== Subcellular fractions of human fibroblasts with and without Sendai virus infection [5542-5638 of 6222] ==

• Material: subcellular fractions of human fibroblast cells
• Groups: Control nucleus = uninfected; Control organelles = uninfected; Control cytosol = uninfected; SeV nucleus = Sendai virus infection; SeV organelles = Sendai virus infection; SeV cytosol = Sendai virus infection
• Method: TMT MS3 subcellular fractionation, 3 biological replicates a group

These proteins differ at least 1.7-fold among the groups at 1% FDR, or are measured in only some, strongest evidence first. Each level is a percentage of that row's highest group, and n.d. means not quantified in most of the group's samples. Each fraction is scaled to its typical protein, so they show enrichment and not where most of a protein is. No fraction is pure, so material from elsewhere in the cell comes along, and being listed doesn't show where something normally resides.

• KCTD10 (BTB/POZ domain-containing adapter for CUL3-mediated RhoA degradation protein 3); Control nucleus = 51, Control organelles = 75, Control cytosol = 100, SeV nucleus = 54, SeV organelles = 77, SeV cytosol = 96
• DDX20 (Probable ATP-dependent RNA helicase DDX20); Control nucleus = 52, Control organelles = 88, Control cytosol = 100, SeV nucleus = 52, SeV organelles = 95, SeV cytosol = 97
• TRIM27 (Zinc finger protein RFP); Control nucleus = 100, Control organelles = 51, Control cytosol = 53, SeV nucleus = 96, SeV organelles = 47, SeV cytosol = 54
• SOD2 (Superoxide dismutase [Mn], mitochondrial); Control nucleus = 40, Control organelles = 54, Control cytosol = 24, SeV nucleus = 62, SeV organelles = 100, SeV cytosol = 68
• MCCC1 (Methylcrotonoyl-CoA carboxylase subunit alpha, mitochondrial); Control nucleus = 89, Control organelles = 100, Control cytosol = 48, SeV nucleus = 78, SeV organelles = 86, SeV cytosol = 45
• GTF2H2C (General transcription factor IIH subunit 2-like protein); Control nucleus = 80, Control organelles = 46, Control cytosol = 36, SeV nucleus = 100, SeV organelles = 29, SeV cytosol = 32
• GABPB2 (GA-binding protein subunit beta-2); Control nucleus = 100, Control organelles = 34, Control cytosol = 33, SeV nucleus = 92, SeV organelles = 39, SeV cytosol = 30
• RPL26L1 (Ribosomal protein uL24-like); Control nucleus = 57, Control organelles = 100, Control cytosol = 45, SeV nucleus = 55, SeV organelles = 99, SeV cytosol = 43
• INSR (Insulin receptor); Control nucleus = 50, Control organelles = 98, Control cytosol = 37, SeV nucleus = 52, SeV organelles = 100, SeV cytosol = 29
• AGO4 (Protein argonaute-4); Control nucleus = 50, Control organelles = 97, Control cytosol = 48, SeV nucleus = 50, SeV organelles = 100, SeV cytosol = 45
• NAV1 (Neuron navigator 1); Control nucleus = 52, Control organelles = 100, Control cytosol = 97, SeV nucleus = 50, SeV organelles = 85, SeV cytosol = 99
• PABPC1 (Polyadenylate-binding protein 1); Control nucleus = 46, Control organelles = 100, Control cytosol = 64, SeV nucleus = 46, SeV organelles = 100, SeV cytosol = 64
• PPIC (Peptidyl-prolyl cis-trans isomerase C); Control nucleus = 73, Control organelles = 100, Control cytosol = 30, SeV nucleus = 72, SeV organelles = 96, SeV cytosol = 33
• EIF3M (Eukaryotic translation initiation factor 3 subunit M); Control nucleus = 46, Control organelles = 100, Control cytosol = 87, SeV nucleus = 44, SeV organelles = 98, SeV cytosol = 83
• LRCH3 (DISP complex protein LRCH3); Control nucleus = 54, Control organelles = 86, Control cytosol = 65, SeV nucleus = 46, SeV organelles = 100, SeV cytosol = 71
• GRAMD1B (Protein Aster-B); Control nucleus = 59, Control organelles = 89, Control cytosol = 41, SeV nucleus = 71, SeV organelles = 100, SeV cytosol = 41
• OSMR (Oncostatin-M-specific receptor subunit beta); Control nucleus = 58, Control organelles = 94, Control cytosol = 38, SeV nucleus = 59, SeV organelles = 100, SeV cytosol = 39
• VPS36 (Vacuolar protein-sorting-associated protein 36); Control nucleus = 46, Control organelles = 67, Control cytosol = 96, SeV nucleus = 48, SeV organelles = 64, SeV cytosol = 100
• MRPL22 (Large ribosomal subunit protein uL22m); Control nucleus = 78, Control organelles = 100, Control cytosol = 39, SeV nucleus = 88, SeV organelles = 91, SeV cytosol = 49
• ALDH6A1 (Methylmalonate-semialdehyde/malonate-semialdehyde dehydrogenase [acylating], mitochondrial); Control nucleus = 78, Control organelles = 100, Control cytosol = 39, SeV nucleus = 71, SeV organelles = 99, SeV cytosol = 38
• RPS4Y1 (Small ribosomal subunit protein eS4, Y isoform 1); Control nucleus = 58, Control organelles = 98, Control cytosol = 46, SeV nucleus = 59, SeV organelles = 100, SeV cytosol = 45
• ATG14 (Beclin 1-associated autophagy-related key regulator); Control nucleus = 39, Control organelles = 70, Control cytosol = 100, SeV nucleus = 38, SeV organelles = 62, SeV cytosol = 77
• RASA2 (Ras GTPase-activating protein 2); Control nucleus = 48, Control organelles = 100, Control cytosol = 66, SeV nucleus = 49, SeV organelles = 90, SeV cytosol = 75
• SMAD2 (Mothers against decapentaplegic homolog 2); Control nucleus = 50, Control organelles = 56, Control cytosol = 100, SeV nucleus = 49, SeV organelles = 61, SeV cytosol = 97
• RAB4A (Ras-related protein Rab-4A); Control nucleus = 41, Control organelles = 85, Control cytosol = 77, SeV nucleus = 38, SeV organelles = 100, SeV cytosol = 80
• ATP8B1 (Phospholipid-transporting ATPase IC); Control nucleus = 49, Control organelles = 85, Control cytosol = 32, SeV nucleus = 40, SeV organelles = 100, SeV cytosol = 38
• TTI1 (TELO2-interacting protein 1 homolog); Control nucleus = 24, Control organelles = 43, Control cytosol = 99, SeV nucleus = 24, SeV organelles = 53, SeV cytosol = 100
• AURKB (Aurora kinase B); Control nucleus = 100, Control organelles = 41, Control cytosol = 34, SeV nucleus = 84, SeV organelles = 36, SeV cytosol = 36
• CPOX (Oxygen-dependent coproporphyrinogen-III oxidase, mitochondrial); Control nucleus = 86, Control organelles = 100, Control cytosol = 50, SeV nucleus = 82, SeV organelles = 82, SeV cytosol = 51
• PRDX1 (Peroxiredoxin-1); Control nucleus = 43, Control organelles = 44, Control cytosol = 99, SeV nucleus = 46, SeV organelles = 55, SeV cytosol = 100
• TUBGCP5 (Gamma-tubulin complex component 5); Control nucleus = 41, Control organelles = 94, Control cytosol = 67, SeV nucleus = 44, SeV organelles = 100, SeV cytosol = 68
• EIF3K (Eukaryotic translation initiation factor 3 subunit K); Control nucleus = 47, Control organelles = 100, Control cytosol = 93, SeV nucleus = 47, SeV organelles = 88, SeV cytosol = 98
• MMTAG2 (Multiple myeloma tumor-associated protein 2); Control nucleus = 100, Control organelles = 27, Control cytosol = 40, SeV nucleus = 94, SeV organelles = 30, SeV cytosol = 38
• SCAI (Protein SCAI); Control nucleus = 97, Control organelles = 35, Control cytosol = 39, SeV nucleus = 100, SeV organelles = 27, SeV cytosol = 42
• KHNYN (Protein KHNYN); Control nucleus = 39, Control organelles = 55, Control cytosol = 100, SeV nucleus = 43, SeV organelles = 66, SeV cytosol = 86
• PTPN2 (Tyrosine-protein phosphatase non-receptor type 2); Control nucleus = 100, Control organelles = 98, Control cytosol = 50, SeV nucleus = 100, SeV organelles = 94, SeV cytosol = 48
• SPTBN4 (Spectrin beta chain, non-erythrocytic 4); Control nucleus = 47, Control organelles = 46, Control cytosol = 95, SeV nucleus = 45, SeV organelles = 44, SeV cytosol = 100
• PPP2R5C (Serine/threonine-protein phosphatase 2A 56 kDa regulatory subunit gamma isoform); Control nucleus = 64, Control organelles = 42, Control cytosol = 90, SeV nucleus = 68, SeV organelles = 42, SeV cytosol = 100
• MYO18A (Unconventional myosin-XVIIIa); Control nucleus = 55, Control organelles = 54, Control cytosol = 100, SeV nucleus = 53, SeV organelles = 59, SeV cytosol = 96
• SYNCRIP (Heterogeneous nuclear ribonucleoprotein Q); Control nucleus = 84, Control organelles = 100, Control cytosol = 52, SeV nucleus = 80, SeV organelles = 90, SeV cytosol = 47
• JAGN1 (Protein jagunal homolog 1); Control nucleus = 73, Control organelles = 100, Control cytosol = 37, SeV nucleus = 73, SeV organelles = 98, SeV cytosol = 36
• NUP43 (Nucleoporin Nup43); Control nucleus = 78, Control organelles = 31, Control cytosol = 96, SeV nucleus = 73, SeV organelles = 33, SeV cytosol = 100
• NAV2 (Neuron navigator 2); Control nucleus = 40, Control organelles = 86, Control cytosol = 78, SeV nucleus = 47, SeV organelles = 100, SeV cytosol = 88
• FAM98A (Protein FAM98A); Control nucleus = 51, Control organelles = 96, Control cytosol = 50, SeV nucleus = 51, SeV organelles = 100, SeV cytosol = 45
• MSL3 (MSL complex subunit 3); Control nucleus = 100, Control organelles = 44, Control cytosol = 36, SeV nucleus = 86, SeV organelles = 53, SeV cytosol = 32
• PHETA2 (Sesquipedalian-2); Control nucleus = 35, Control organelles = 100, Control cytosol = 39, SeV nucleus = 34, SeV organelles = 91, SeV cytosol = 38
• UBP1 (Upstream-binding protein 1); Control nucleus = 51, Control organelles = 64, Control cytosol = 89, SeV nucleus = 51, SeV organelles = 60, SeV cytosol = 100
• PIK3C2A (Phosphatidylinositol 4-phosphate 3-kinase C2 domain-containing subunit alpha); Control nucleus = 59, Control organelles = 98, Control cytosol = 63, SeV nucleus = 56, SeV organelles = 100, SeV cytosol = 64
• METTL13 (eEF1A lysine and N-terminal methyltransferase); Control nucleus = 47, Control organelles = 63, Control cytosol = 93, SeV nucleus = 49, SeV organelles = 68, SeV cytosol = 100
• NAA35 (N-alpha-acetyltransferase 35, NatC auxiliary subunit); Control nucleus = 48, Control organelles = 100, Control cytosol = 51, SeV nucleus = 45, SeV organelles = 99, SeV cytosol = 54
• BLOC1S3 (Biogenesis of lysosome-related organelles complex 1 subunit 3); Control nucleus = 34, Control organelles = 59, Control cytosol = 100, SeV nucleus = 33, SeV organelles = 57, SeV cytosol = 99
• CAPN5 (Calpain-5); Control nucleus = 71, Control organelles = 100, Control cytosol = 29, SeV nucleus = 71, SeV organelles = 98, SeV cytosol = 27
• ABI2 (Abl interactor 2); Control nucleus = 44, Control organelles = 84, Control cytosol = 79, SeV nucleus = 47, SeV organelles = 78, SeV cytosol = 100
• MAB21L2 (Protein mab-21-like 2); Control nucleus = 83, Control organelles = 30, Control cytosol = 51, SeV nucleus = 100, SeV organelles = 26, SeV cytosol = 35
• KITLG (Kit ligand); Control nucleus = 67, Control organelles = 100, Control cytosol = 37, SeV nucleus = 59, SeV organelles = 77, SeV cytosol = 35
• DHX37 (Probable ATP-dependent RNA helicase DHX37); Control nucleus = 100, Control organelles = 39, Control cytosol = 40, SeV nucleus = 85, SeV organelles = 36, SeV cytosol = 39
• TRAPPC10 (Trafficking protein particle complex subunit 10); Control nucleus = 48, Control organelles = 100, Control cytosol = 97, SeV nucleus = 48, SeV organelles = 92, SeV cytosol = 89
• SEPTIN6 (Septin-6); Control nucleus = 95, Control organelles = 94, Control cytosol = 31, SeV nucleus = 93, SeV organelles = 100, SeV cytosol = 30
• BANP (Protein BANP); Control nucleus = 87, Control organelles = 31, Control cytosol = 36, SeV nucleus = 100, SeV organelles = 27, SeV cytosol = 43
• BRPF3 (Bromodomain and PHD finger-containing protein 3); Control nucleus = 100, Control organelles = 40, Control cytosol = 36, SeV nucleus = 95, SeV organelles = 35, SeV cytosol = 36
• SOX13 (Transcription factor SOX-13); Control nucleus = 60, Control organelles = 19, Control cytosol = 32, SeV nucleus = 100, SeV organelles = 22, SeV cytosol = 31
• P4HTM (Transmembrane prolyl 4-hydroxylase); Control nucleus = 80, Control organelles = 100, Control cytosol = 50, SeV nucleus = 81, SeV organelles = 99, SeV cytosol = 48
• MIS18A (Protein Mis18-alpha); Control nucleus = 63, Control organelles = 43, Control cytosol = 100, SeV nucleus = 75, SeV organelles = 37, SeV cytosol = 93
• COMMD6 (COMM domain-containing protein 6); Control nucleus = 46, Control organelles = 91, Control cytosol = 91, SeV nucleus = 45, SeV organelles = 89, SeV cytosol = 100
• GCDH (Glutaryl-CoA dehydrogenase, mitochondrial); Control nucleus = 78, Control organelles = 100, Control cytosol = 43, SeV nucleus = 76, SeV organelles = 97, SeV cytosol = 47
• PCCB (Propionyl-CoA carboxylase beta chain, mitochondrial); Control nucleus = 78, Control organelles = 98, Control cytosol = 39, SeV nucleus = 80, SeV organelles = 100, SeV cytosol = 38
• TRIAP1 (TP53-regulated inhibitor of apoptosis 1); Control nucleus = 71, Control organelles = 95, Control cytosol = 40, SeV nucleus = 68, SeV organelles = 100, SeV cytosol = 36
• ROBO1 (Roundabout homolog 1); Control nucleus = 74, Control organelles = 98, Control cytosol = 40, SeV nucleus = 72, SeV organelles = 100, SeV cytosol = 37
• TMEM62 (Transmembrane protein 62); Control nucleus = 50, Control organelles = 82, Control cytosol = 33, SeV nucleus = 56, SeV organelles = 100, SeV cytosol = 31
• BTG3 (Protein BTG3); Control nucleus = 40, Control organelles = 100, Control cytosol = 47, SeV nucleus = 49, SeV organelles = 100, SeV cytosol = 56
• SNX13 (Sorting nexin-13); Control nucleus = 65, Control organelles = 100, Control cytosol = 40, SeV nucleus = 62, SeV organelles = 96, SeV cytosol = 40
• PTPRA (Receptor-type tyrosine-protein phosphatase alpha); Control nucleus = 60, Control organelles = 96, Control cytosol = 35, SeV nucleus = 64, SeV organelles = 100, SeV cytosol = 33
• FERRY3 (Ferry endosomal RAB5 effector complex subunit 3); Control nucleus = 48, Control organelles = 99, Control cytosol = 50, SeV nucleus = 49, SeV organelles = 100, SeV cytosol = 39
• RAB5B (Ras-related protein Rab-5B); Control nucleus = 51, Control organelles = 97, Control cytosol = 45, SeV nucleus = 51, SeV organelles = 100, SeV cytosol = 47
• DENND4A (C-myc promoter-binding protein); Control nucleus = 48, Control organelles = 50, Control cytosol = 100, SeV nucleus = 46, SeV organelles = 55, SeV cytosol = 98
• HK2 (Hexokinase-2); Control nucleus = 53, Control organelles = 44, Control cytosol = 100, SeV nucleus = 54, SeV organelles = 49, SeV cytosol = 94
• NAV3 (Neuron navigator 3); Control nucleus = 48, Control organelles = 89, Control cytosol = 96, SeV nucleus = 56, SeV organelles = 93, SeV cytosol = 100
• LPIN2 (Phosphatidate phosphatase LPIN2); Control nucleus = 44, Control organelles = 32, Control cytosol = 92, SeV nucleus = 40, SeV organelles = 34, SeV cytosol = 100
• POGLUT3 (Protein O-glucosyltransferase 3); Control nucleus = 88, Control organelles = 94, Control cytosol = 44, SeV nucleus = 100, SeV organelles = 85, SeV cytosol = 45
• MOV10 (Helicase MOV-10); Control nucleus = 48, Control organelles = 100, Control cytosol = 59, SeV nucleus = 48, SeV organelles = 96, SeV cytosol = 60
• TMF1 (TATA element modulatory factor); Control nucleus = 48, Control organelles = 97, Control cytosol = 69, SeV nucleus = 48, SeV organelles = 100, SeV cytosol = 60
• DNAJB11 (DnaJ homolog subfamily B member 11); Control nucleus = 61, Control organelles = 100, Control cytosol = 37, SeV nucleus = 68, SeV organelles = 84, SeV cytosol = 43
• DDX60L (Probable ATP-dependent RNA helicase DDX60-like); Control nucleus = 43, Control organelles = 66, Control cytosol = 60, SeV nucleus = 54, SeV organelles = 100, SeV cytosol = 97
• RIDA (2-iminobutanoate/2-iminopropanoate deaminase); Control nucleus = 51, Control organelles = 63, Control cytosol = 100, SeV nucleus = 46, SeV organelles = 59, SeV cytosol = 98
• SNX18 (Sorting nexin-18); Control nucleus = 58, Control organelles = 97, Control cytosol = 60, SeV nucleus = 54, SeV organelles = 100, SeV cytosol = 54
• MAP3K20 (Mitogen-activated protein kinase kinase kinase 20); Control nucleus = 44, Control organelles = 84, Control cytosol = 87, SeV nucleus = 50, SeV organelles = 100, SeV cytosol = 96
• DAG1 (Dystroglycan 1); Control nucleus = 91, Control organelles = 82, Control cytosol = 32, SeV nucleus = 100, SeV organelles = 87, SeV cytosol = 34
• CCBE1 (Collagen and calcium-binding EGF domain-containing protein 1); Control nucleus = 74, Control organelles = 100, Control cytosol = 35, SeV nucleus = 59, SeV organelles = 91, SeV cytosol = 30
• MAEA (E3 ubiquitin-protein transferase MAEA); Control nucleus = 71, Control organelles = 44, Control cytosol = 98, SeV nucleus = 75, SeV organelles = 42, SeV cytosol = 100
• XRN1 (5'-3' exoribonuclease 1); Control nucleus = 49, Control organelles = 100, Control cytosol = 80, SeV nucleus = 52, SeV organelles = 99, SeV cytosol = 81
• HMMR (Hyaluronan mediated motility receptor); Control nucleus = 47, Control organelles = 100, Control cytosol = 53, SeV nucleus = 52, SeV organelles = 99, SeV cytosol = 57
• SFRP1 (Secreted frizzled-related protein 1); Control nucleus = 47, Control organelles = 85, Control cytosol = 64, SeV nucleus = 48, SeV organelles = 100, SeV cytosol = 78
• MRPS7 (Small ribosomal subunit protein uS7m); Control nucleus = 94, Control organelles = 100, Control cytosol = 36, SeV nucleus = 89, SeV organelles = 98, SeV cytosol = 34
• TCTN3 (Tectonic-3); Control nucleus = 82, Control organelles = 95, Control cytosol = 38, SeV nucleus = 79, SeV organelles = 100, SeV cytosol = 40
• HAUS8 (HAUS augmin-like complex subunit 8); Control nucleus = 45, Control organelles = 72, Control cytosol = 100, SeV nucleus = 43, SeV organelles = 72, SeV cytosol = 94
• SRGAP1 (SLIT-ROBO Rho GTPase-activating protein 1); Control nucleus = 44, Control organelles = 77, Control cytosol = 100, SeV nucleus = 47, SeV organelles = 77, SeV cytosol = 97
• NEU1 (Sialidase-1); Control nucleus = 45, Control organelles = 100, Control cytosol = 29, SeV nucleus = 41, SeV organelles = 99, SeV cytosol = 28